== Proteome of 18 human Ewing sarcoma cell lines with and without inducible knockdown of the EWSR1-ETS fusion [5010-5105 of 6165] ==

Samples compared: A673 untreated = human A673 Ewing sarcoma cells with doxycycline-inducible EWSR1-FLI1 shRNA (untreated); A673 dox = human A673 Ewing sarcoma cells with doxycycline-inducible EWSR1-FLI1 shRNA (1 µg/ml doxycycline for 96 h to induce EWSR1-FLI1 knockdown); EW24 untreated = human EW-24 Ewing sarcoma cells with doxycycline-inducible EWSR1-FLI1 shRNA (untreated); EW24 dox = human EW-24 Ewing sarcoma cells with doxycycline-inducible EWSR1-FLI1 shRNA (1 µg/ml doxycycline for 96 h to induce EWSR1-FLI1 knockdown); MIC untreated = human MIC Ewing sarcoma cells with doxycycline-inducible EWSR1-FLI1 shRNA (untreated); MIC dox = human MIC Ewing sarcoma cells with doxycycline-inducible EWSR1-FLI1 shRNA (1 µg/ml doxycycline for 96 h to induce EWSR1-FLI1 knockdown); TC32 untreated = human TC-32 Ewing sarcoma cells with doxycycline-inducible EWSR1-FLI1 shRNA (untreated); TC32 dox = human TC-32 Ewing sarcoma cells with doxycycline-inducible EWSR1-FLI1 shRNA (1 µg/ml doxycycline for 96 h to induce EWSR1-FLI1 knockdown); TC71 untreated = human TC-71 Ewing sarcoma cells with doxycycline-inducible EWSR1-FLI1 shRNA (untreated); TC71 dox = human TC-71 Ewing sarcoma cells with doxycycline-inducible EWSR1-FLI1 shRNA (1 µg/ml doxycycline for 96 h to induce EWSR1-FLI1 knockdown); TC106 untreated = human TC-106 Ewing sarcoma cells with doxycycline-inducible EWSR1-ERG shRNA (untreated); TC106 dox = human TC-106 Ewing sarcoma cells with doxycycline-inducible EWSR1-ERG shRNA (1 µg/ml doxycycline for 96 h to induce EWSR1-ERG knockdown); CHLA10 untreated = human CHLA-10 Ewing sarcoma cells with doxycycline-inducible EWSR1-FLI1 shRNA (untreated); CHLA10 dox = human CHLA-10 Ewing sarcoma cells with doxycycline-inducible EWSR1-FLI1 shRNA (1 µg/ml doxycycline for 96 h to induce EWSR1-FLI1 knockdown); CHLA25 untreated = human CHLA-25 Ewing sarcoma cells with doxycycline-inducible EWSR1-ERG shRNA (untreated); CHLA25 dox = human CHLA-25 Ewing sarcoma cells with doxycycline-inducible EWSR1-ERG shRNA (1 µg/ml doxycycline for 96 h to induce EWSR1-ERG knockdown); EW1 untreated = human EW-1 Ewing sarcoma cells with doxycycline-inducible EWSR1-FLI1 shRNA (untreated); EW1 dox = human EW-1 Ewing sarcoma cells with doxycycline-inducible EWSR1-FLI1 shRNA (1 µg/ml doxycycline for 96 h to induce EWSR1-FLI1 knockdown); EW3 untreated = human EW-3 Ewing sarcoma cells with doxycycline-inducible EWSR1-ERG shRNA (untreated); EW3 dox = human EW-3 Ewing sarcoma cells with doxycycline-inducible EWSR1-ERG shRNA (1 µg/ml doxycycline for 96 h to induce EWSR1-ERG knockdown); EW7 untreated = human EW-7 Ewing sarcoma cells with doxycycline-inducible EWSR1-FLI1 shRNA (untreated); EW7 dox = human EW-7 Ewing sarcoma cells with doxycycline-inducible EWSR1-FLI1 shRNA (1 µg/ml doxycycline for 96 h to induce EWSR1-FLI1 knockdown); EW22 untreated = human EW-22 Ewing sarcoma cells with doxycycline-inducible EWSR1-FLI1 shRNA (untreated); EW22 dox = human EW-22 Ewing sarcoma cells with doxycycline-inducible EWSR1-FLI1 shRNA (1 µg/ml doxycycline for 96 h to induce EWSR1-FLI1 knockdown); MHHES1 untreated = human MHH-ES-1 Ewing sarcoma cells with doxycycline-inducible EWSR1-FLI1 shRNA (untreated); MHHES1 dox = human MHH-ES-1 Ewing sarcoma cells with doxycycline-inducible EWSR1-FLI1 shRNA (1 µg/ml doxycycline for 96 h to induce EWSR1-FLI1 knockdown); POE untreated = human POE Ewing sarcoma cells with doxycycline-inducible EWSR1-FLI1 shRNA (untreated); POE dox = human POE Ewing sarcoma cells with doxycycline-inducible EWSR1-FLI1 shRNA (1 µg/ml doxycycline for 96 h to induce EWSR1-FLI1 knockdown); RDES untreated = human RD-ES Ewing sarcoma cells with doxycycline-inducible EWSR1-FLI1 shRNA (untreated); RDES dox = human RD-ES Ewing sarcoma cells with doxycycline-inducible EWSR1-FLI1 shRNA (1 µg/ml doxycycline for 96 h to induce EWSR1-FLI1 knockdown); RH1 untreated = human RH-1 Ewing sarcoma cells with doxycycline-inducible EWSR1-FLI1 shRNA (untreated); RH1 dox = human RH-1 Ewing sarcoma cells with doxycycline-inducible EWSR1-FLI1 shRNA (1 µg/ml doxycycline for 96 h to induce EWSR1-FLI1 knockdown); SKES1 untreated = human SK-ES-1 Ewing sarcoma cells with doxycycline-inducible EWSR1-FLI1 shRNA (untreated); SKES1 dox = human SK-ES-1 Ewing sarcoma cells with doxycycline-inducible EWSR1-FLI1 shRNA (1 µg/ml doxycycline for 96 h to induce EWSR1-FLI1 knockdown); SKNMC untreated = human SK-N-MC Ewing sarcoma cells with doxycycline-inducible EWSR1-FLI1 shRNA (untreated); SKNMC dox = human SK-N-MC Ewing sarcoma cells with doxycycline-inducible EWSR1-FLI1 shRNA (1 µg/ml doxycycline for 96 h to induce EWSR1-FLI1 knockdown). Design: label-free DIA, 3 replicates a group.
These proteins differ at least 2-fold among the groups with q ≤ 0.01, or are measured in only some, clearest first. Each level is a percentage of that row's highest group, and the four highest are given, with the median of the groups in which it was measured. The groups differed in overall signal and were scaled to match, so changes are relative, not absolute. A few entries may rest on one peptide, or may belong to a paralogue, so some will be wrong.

Threonine--tRNA ligase 2, cytoplasmic (TARS3): CHLA25 dox (100), CHLA25 untreated (97), EW22 untreated (73), EW22 dox (69), median of 16 (28); Phosphatidylinositol-3,5-bisphosphate 3-phosphatase MTMR6 (MTMR6): CHLA10 untreated (100), MIC dox (88), CHLA10 dox (87), CHLA25 untreated (86), median of 36 (58); Mitogen-activated protein kinase kinase kinase 20 (MAP3K20): TC32 dox (100), A673 dox (70), TC32 untreated (67), A673 untreated (59), median of 8 (56); Pre-mRNA-splicing regulator WTAP (WTAP): TC71 dox (100), SKNMC untreated (92), POE untreated (90), TC71 untreated (90), median of 36 (70); Zinc finger and SCAN domain-containing protein 20 (ZSCAN20): EW3 dox (100), EW3 untreated (73), CHLA10 dox (69), CHLA10 untreated (63), median of 22 (44); Formylglycine-generating enzyme (SUMF1): TC71 dox (100), A673 dox (44), EW24 dox (38), RDES dox (33), median of 10 (21); Cell division cycle 5-like protein (CDC5L): TC71 untreated (100), EW1 dox (94), EW22 dox (94), A673 untreated (93), median of 36 (64); Mitochondrial inner membrane m-AAA protease component AFG3L2 (AFG3L2): CHLA25 dox (100), EW22 dox (82), MHHES1 dox (70), EW1 dox (69), median of 36 (46); Nucleolar protein 10 (NOL10): EW1 untreated (100), EW1 dox (96), TC71 untreated (79), MIC untreated (65), median of 30 (41); 6-pyruvoyl tetrahydrobiopterin synthase (PTS): POE untreated (100), SKNMC untreated (88), TC32 untreated (76), SKNMC dox (64), median of 18 (42).
Receptor expression-enhancing protein 4 (REEP4): EW22 untreated (100), EW22 dox (87), CHLA25 untreated (86), SKES1 untreated (84), median of 34 (65); Olfactory receptor 1M1 (OR1M1): TC71 untreated (100), TC32 untreated (89), RH1 untreated (85), SKNMC untreated (85), median of 36 (61); Ubiquitin carboxyl-terminal hydrolase 33 (USP33): CHLA10 dox (100), EW22 untreated (96), MHHES1 untreated (88), TC32 untreated (78), median of 20 (52); Pericentriolar material 1 protein (PCM1): MIC untreated (100), TC32 untreated (96), RDES untreated (95), TC71 untreated (92), median of 36 (63); Solute carrier family 25 member 32 (SLC25A32): TC71 untreated (100), TC71 dox (47), SKES1 untreated (36), SKES1 dox (28), median of 6 (28); Peptidyl-prolyl cis-trans isomerase FKBP11 (FKBP11): EW1 dox (100), EW1 untreated (85), TC71 dox (72), TC71 untreated (69), median of 10 (34); G protein-regulated inducer of neurite outgrowth 1 (GPRIN1): RDES dox (100), RDES untreated (96), EW3 untreated (54), EW3 dox (44), median of 12 (37); Zinc finger and BTB domain-containing protein 11 (ZBTB11): TC71 untreated (100), A673 untreated (99), A673 dox (91), MHHES1 untreated (88), median of 36 (65); Cadherin-2 (CDH2): A673 dox (100), A673 untreated (47), RDES dox (35), RDES untreated (15); Probable RNA-binding protein 46 (RBM46): EW24 dox (100), CHLA10 dox (77), EW24 untreated (63), EW22 dox (59), median of 36 (36).
Nestin (NES): A673 dox (100), EW3 untreated (89), EW3 dox (88), TC106 dox (85), median of 36 (65); Large ribosomal subunit protein P2 (RPLP2): TC106 dox (100), TC106 untreated (75), TC32 untreated (59), TC32 dox (49), median of 36 (33); Target of rapamycin complex subunit LST8 (MLST8): SKNMC untreated (100), SKNMC dox (85), SKES1 untreated (82), TC71 dox (82), median of 26 (61); B-cell CLL/lymphoma 7 protein family member B (BCL7B): EW22 untreated (100), RH1 untreated (95), SKNMC dox (94), MIC dox (91), median of 28 (61); High mobility group protein B2 (HMGB2): TC32 dox (100), EW7 untreated (100), MIC untreated (97), EW3 untreated (86), median of 36 (52); E3 ubiquitin-protein ligase NEDD4 (NEDD4): EW24 untreated (100), EW24 dox (84), SKNMC untreated (77), A673 untreated (76), median of 14 (46); Small ribosomal subunit protein uS9 (RPS16): TC71 untreated (100), TC32 untreated (92), RH1 untreated (91), SKES1 untreated (87), median of 36 (70); Eukaryotic translation initiation factor 3 subunit C (EIF3C): POE untreated (100), RH1 untreated (97), MHHES1 untreated (93), RH1 dox (90), median of 36 (67); DNA polymerase delta subunit 3 (POLD3): A673 untreated (100), TC71 untreated (92), TC71 dox (82), EW3 untreated (76), median of 36 (58); Tumor suppressor candidate gene 1 protein (TUSC1): CHLA10 dox (100), CHLA10 untreated (62), POE untreated (16), POE dox (14).
UDP-N-acetylglucosamine--peptide N-acetylglucosaminyltransferase 110 kDa subunit (OGT): RH1 untreated (100), RH1 dox (93), TC32 untreated (92), EW7 untreated (92), median of 36 (76); Polyprenol dehydrogenase (DHRSX): SKES1 untreated (100), CHLA10 dox (69), CHLA10 untreated (57), SKES1 dox (35), median of 8 (19); Mitochondrial carnitine/acylcarnitine carrier protein (SLC25A20): EW7 dox (100), SKNMC dox (74), EW7 untreated (68), SKNMC untreated (65), median of 26 (48); 1-phosphatidylinositol 4,5-bisphosphate phosphodiesterase eta-2 (PLCH2): TC106 dox (100), EW7 dox (100), SKES1 dox (98), EW1 dox (95), median of 26 (69); Probable U3 small nucleolar RNA-associated protein 11 (UTP11): EW3 dox (100), EW3 untreated (97), EW1 untreated (94), MHHES1 dox (93), median of 36 (76); Alpha/beta hydrolase domain-containing protein 17B (ABHD17B): CHLA10 dox (100), SKNMC dox (43), CHLA10 untreated (37), EW3 dox (34), median of 6 (34); CUGBP Elav-like family member 1 (CELF1): MIC untreated (100), TC71 untreated (95), TC71 dox (95), CHLA25 untreated (91), median of 36 (60); Wings apart-like protein homolog (WAPL): MHHES1 dox (100), CHLA10 untreated (86), TC32 untreated (80), CHLA10 dox (78), median of 34 (53); SWI/SNF complex subunit SMARCC1 (SMARCC1): TC71 untreated (100), TC71 dox (76), MIC dox (63), MIC untreated (63), median of 36 (42); PIN2/TERF1-interacting telomerase inhibitor 1 (PINX1): EW1 untreated (100), EW1 dox (96), MHHES1 untreated (85), EW3 dox (50), median of 8 (49).
Protein CIP2A (CIP2A): A673 untreated (100), RDES untreated (92), MIC dox (79), TC71 untreated (77), median of 24 (54); Cartilage intermediate layer protein 1 (CILP): RH1 dox (100), RH1 untreated (99), POE dox (70), POE untreated (69), median of 26 (52); Centrosomal protein of 44 kDa (CEP44): EW1 untreated (100), EW1 dox (93), EW7 untreated (88), EW3 untreated (80), median of 10 (73); Notchless protein homolog 1 (NLE1): POE untreated (100), POE dox (88), RDES untreated (84), RH1 untreated (82), median of 36 (64); Nuclear transcription factor Y subunit alpha (NFYA): EW7 untreated (100), CHLA10 untreated (94), EW22 untreated (93), CHLA10 dox (92), median of 36 (61); Synaptic vesicle glycoprotein 2B (SV2B): EW7 dox (100), EW7 untreated (97), POE untreated (54), EW3 dox (51), median of 8 (39); Malonyl-CoA decarboxylase, mitochondrial (MLYCD): RDES dox (100), RDES untreated (51), A673 dox (41), TC32 untreated (36), median of 12 (28); Elongin-B (ELOB): TC106 dox (100), TC106 untreated (62), CHLA25 untreated (58), EW3 dox (49), median of 36 (34); Disabled homolog 2 (DAB2): RDES dox (100), RDES untreated (77), EW24 dox (40), A673 dox (38), median of 12 (30); (E2-independent) E3 ubiquitin-conjugating enzyme FATS (C10orf90): RDES dox (100), A673 dox (99), MHHES1 dox (74), EW7 dox (62), median of 16 (48).
NHP2-like protein 1 (SNU13): EW22 dox (100), TC106 untreated (96), TC71 dox (95), EW1 untreated (91), median of 36 (62); Transmembrane protein 131 (TMEM131): MHHES1 untreated (100), EW1 dox (84), EW22 dox (83), A673 dox (77), median of 18 (42); Non-histone chromosomal protein HMG-14 (HMGN1): MIC dox (100), TC71 untreated (94), SKNMC dox (93), MIC untreated (92), median of 36 (46); Acyl-coenzyme A thioesterase 1 (ACOT1): A673 untreated (100), A673 dox (100), MIC dox (85), TC71 dox (84), median of 16 (59); Integrator complex subunit 7 (INTS7): TC32 dox (100), SKNMC untreated (100), RH1 untreated (99), RH1 dox (99), median of 34 (75); High mobility group protein 20A (HMG20A): MIC untreated (100), CHLA25 dox (98), CHLA25 untreated (98), MIC dox (95), median of 22 (60); Synaptojanin-1 (SYNJ1): CHLA10 dox (100), CHLA10 untreated (98), SKNMC untreated (81), SKNMC dox (66), median of 10 (39); Probable ATP-dependent RNA helicase DDX28 (DDX28): EW22 untreated (100), MHHES1 dox (98), MHHES1 untreated (94), EW22 dox (87), median of 36 (58); Methylated-DNA--protein-cysteine methyltransferase (MGMT): SKES1 dox (100), CHLA25 untreated (84), SKES1 untreated (74), TC32 dox (65), median of 8 (54); Chromosome transmission fidelity protein 18 homolog (CHTF18): EW1 untreated (100), MIC untreated (96), EW1 dox (83), MIC dox (83), median of 12 (34).
Histone H1.3 (H1-3): EW7 untreated (100), EW3 untreated (63), CHLA25 dox (62), CHLA25 untreated (59), median of 12 (36); C-myc promoter-binding protein (DENND4A): MIC untreated (100), TC106 untreated (81), POE dox (80), EW7 untreated (80), median of 36 (57); Ubiquitin-conjugating enzyme E2 G1 (UBE2G1): EW1 untreated (100), EW7 dox (98), EW1 dox (96), POE untreated (93), median of 34 (74); Potassium voltage-gated channel subfamily A member 10 (KCNA10): A673 dox (100), EW7 dox (84), RDES dox (52), A673 untreated (51), median of 8 (38); Protein FAM83H (FAM83H): EW7 dox (100), EW7 untreated (76), EW3 untreated (22), EW3 dox (22), median of 6 (22); UV excision repair protein RAD23 homolog B (RAD23B): A673 dox (100), POE dox (79), EW22 untreated (77), POE untreated (70), median of 36 (58); Gasdermin-E (GSDME): EW24 untreated (100), EW24 dox (87), CHLA10 dox (82), CHLA10 untreated (69), median of 6 (69); Armadillo repeat-containing protein 10 (ARMC10): EW3 dox (100), SKES1 dox (97), EW24 dox (94), CHLA10 dox (89), median of 22 (70); Histone-lysine N-methyltransferase ASH1L (ASH1L): CHLA25 dox (100), CHLA25 untreated (87), EW24 dox (73), EW22 dox (69), median of 26 (48); Guanine nucleotide exchange factor subunit RIC1 (RIC1): TC106 untreated (100), CHLA25 dox (86), TC106 dox (85), EW1 dox (85), median of 36 (66).
Tyrosyl-DNA phosphodiesterase 1 (TDP1): TC71 dox (100), EW24 dox (85), EW24 untreated (85), TC71 untreated (82), median of 14 (59); ATP synthase mitochondrial F1 complex assembly factor 2 (ATPAF2): SKES1 dox (100), SKES1 untreated (83), RH1 dox (48), RH1 untreated (40), median of 8 (37); Protein NEDD1 (NEDD1): TC32 untreated (100), TC32 dox (80), TC71 untreated (80), MHHES1 untreated (79), median of 36 (58); Caspase-4 (CASP4): RDES untreated (100), MHHES1 untreated (66), RDES dox (60), A673 dox (48), median of 8 (47); Arrestin-C (ARR3): TC71 dox (100), CHLA25 untreated (91), TC106 dox (88), CHLA25 dox (66), median of 10 (60); CCR4-NOT transcription complex subunit 9 (CNOT9): CHLA10 dox (100), CHLA10 untreated (94), TC71 dox (91), EW24 dox (90), median of 36 (73); Cytochrome P450 2S1 (CYP2S1): EW7 untreated (100), EW7 dox (67), POE untreated (38), POE dox (34), median of 6 (34); POTE ankyrin domain family member I (POTEI): EW3 dox (100), RDES dox (89), TC106 dox (87), EW3 untreated (87), median of 36 (65); Nuclear pore complex protein Nup153 (NUP153): A673 dox (100), EW1 untreated (91), RDES dox (89), A673 untreated (88), median of 36 (65); Dystonin (DST): EW22 dox (100), EW24 dox (78), TC106 dox (68), CHLA10 dox (58), median of 36 (36).
Ubiquitin carboxyl-terminal hydrolase 1 (USP1): EW3 untreated (100), MHHES1 dox (81), POE untreated (79), MHHES1 untreated (69), median of 14 (53); Elongation factor 1-alpha 1 (EEF1A1): EW1 untreated (100), MHHES1 untreated (97), A673 untreated (92), A673 dox (89), median of 36 (68); Lon protease homolog 2, peroxisomal (LONP2): SKES1 dox (100), SKES1 untreated (99), TC106 untreated (86), TC106 dox (85), median of 34 (63); Uncharacterized protein C1orf198 (C1orf198): EW22 dox (100), A673 dox (86), TC32 dox (67), MHHES1 dox (66), median of 12 (35); Sacsin (SACS): A673 untreated (100), MHHES1 untreated (97), EW22 untreated (97), A673 dox (92), median of 36 (74); Barrier-to-autointegration factor (BANF1): TC106 dox (100), TC106 untreated (59), CHLA25 untreated (59), RDES dox (58), median of 36 (38); Mediator of RNA polymerase II transcription subunit 20 (MED20): CHLA10 untreated (100), CHLA10 dox (95), SKES1 dox (81), SKES1 untreated (80), median of 16 (65); Nuclear pore complex protein Nup85 (NUP85): TC71 untreated (100), MIC untreated (90), MIC dox (79), RDES dox (76), median of 36 (56); Tumor protein p53-inducible protein 11 (TP53I11): CHLA25 dox (100), CHLA25 untreated (97), RH1 dox (84), RDES dox (56), median of 12 (47); Tetratricopeptide repeat protein 5 (TTC5): SKES1 dox (100), TC71 untreated (97), SKES1 untreated (90), RDES dox (87), median of 12 (74).
Small ribosomal subunit protein uS19 (RPS15): TC71 untreated (100), TC32 untreated (91), TC71 dox (86), RH1 untreated (80), median of 36 (58); Interferon-related developmental regulator 2 (IFRD2): TC71 untreated (100), RDES dox (98), TC106 untreated (76), TC32 untreated (60), median of 26 (40); Phospholipid-transporting ATPase IH (ATP11A): EW22 dox (100), EW22 untreated (62), CHLA10 dox (30), CHLA10 untreated (24), median of 10 (23); PHD and RING finger domain-containing protein 1 (PHRF1): TC32 untreated (100), TC32 dox (83), POE dox (62), A673 dox (61), median of 16 (37); Probable maltase-glucoamylase 2 (MGAM2): TC106 dox (100), CHLA25 untreated (59), TC106 untreated (42), MIC dox (41), median of 26 (16); Ral GTPase-activating protein subunit alpha-2 (RALGAPA2): EW7 dox (100), EW7 untreated (75), EW1 untreated (46), EW1 dox (44), median of 10 (39).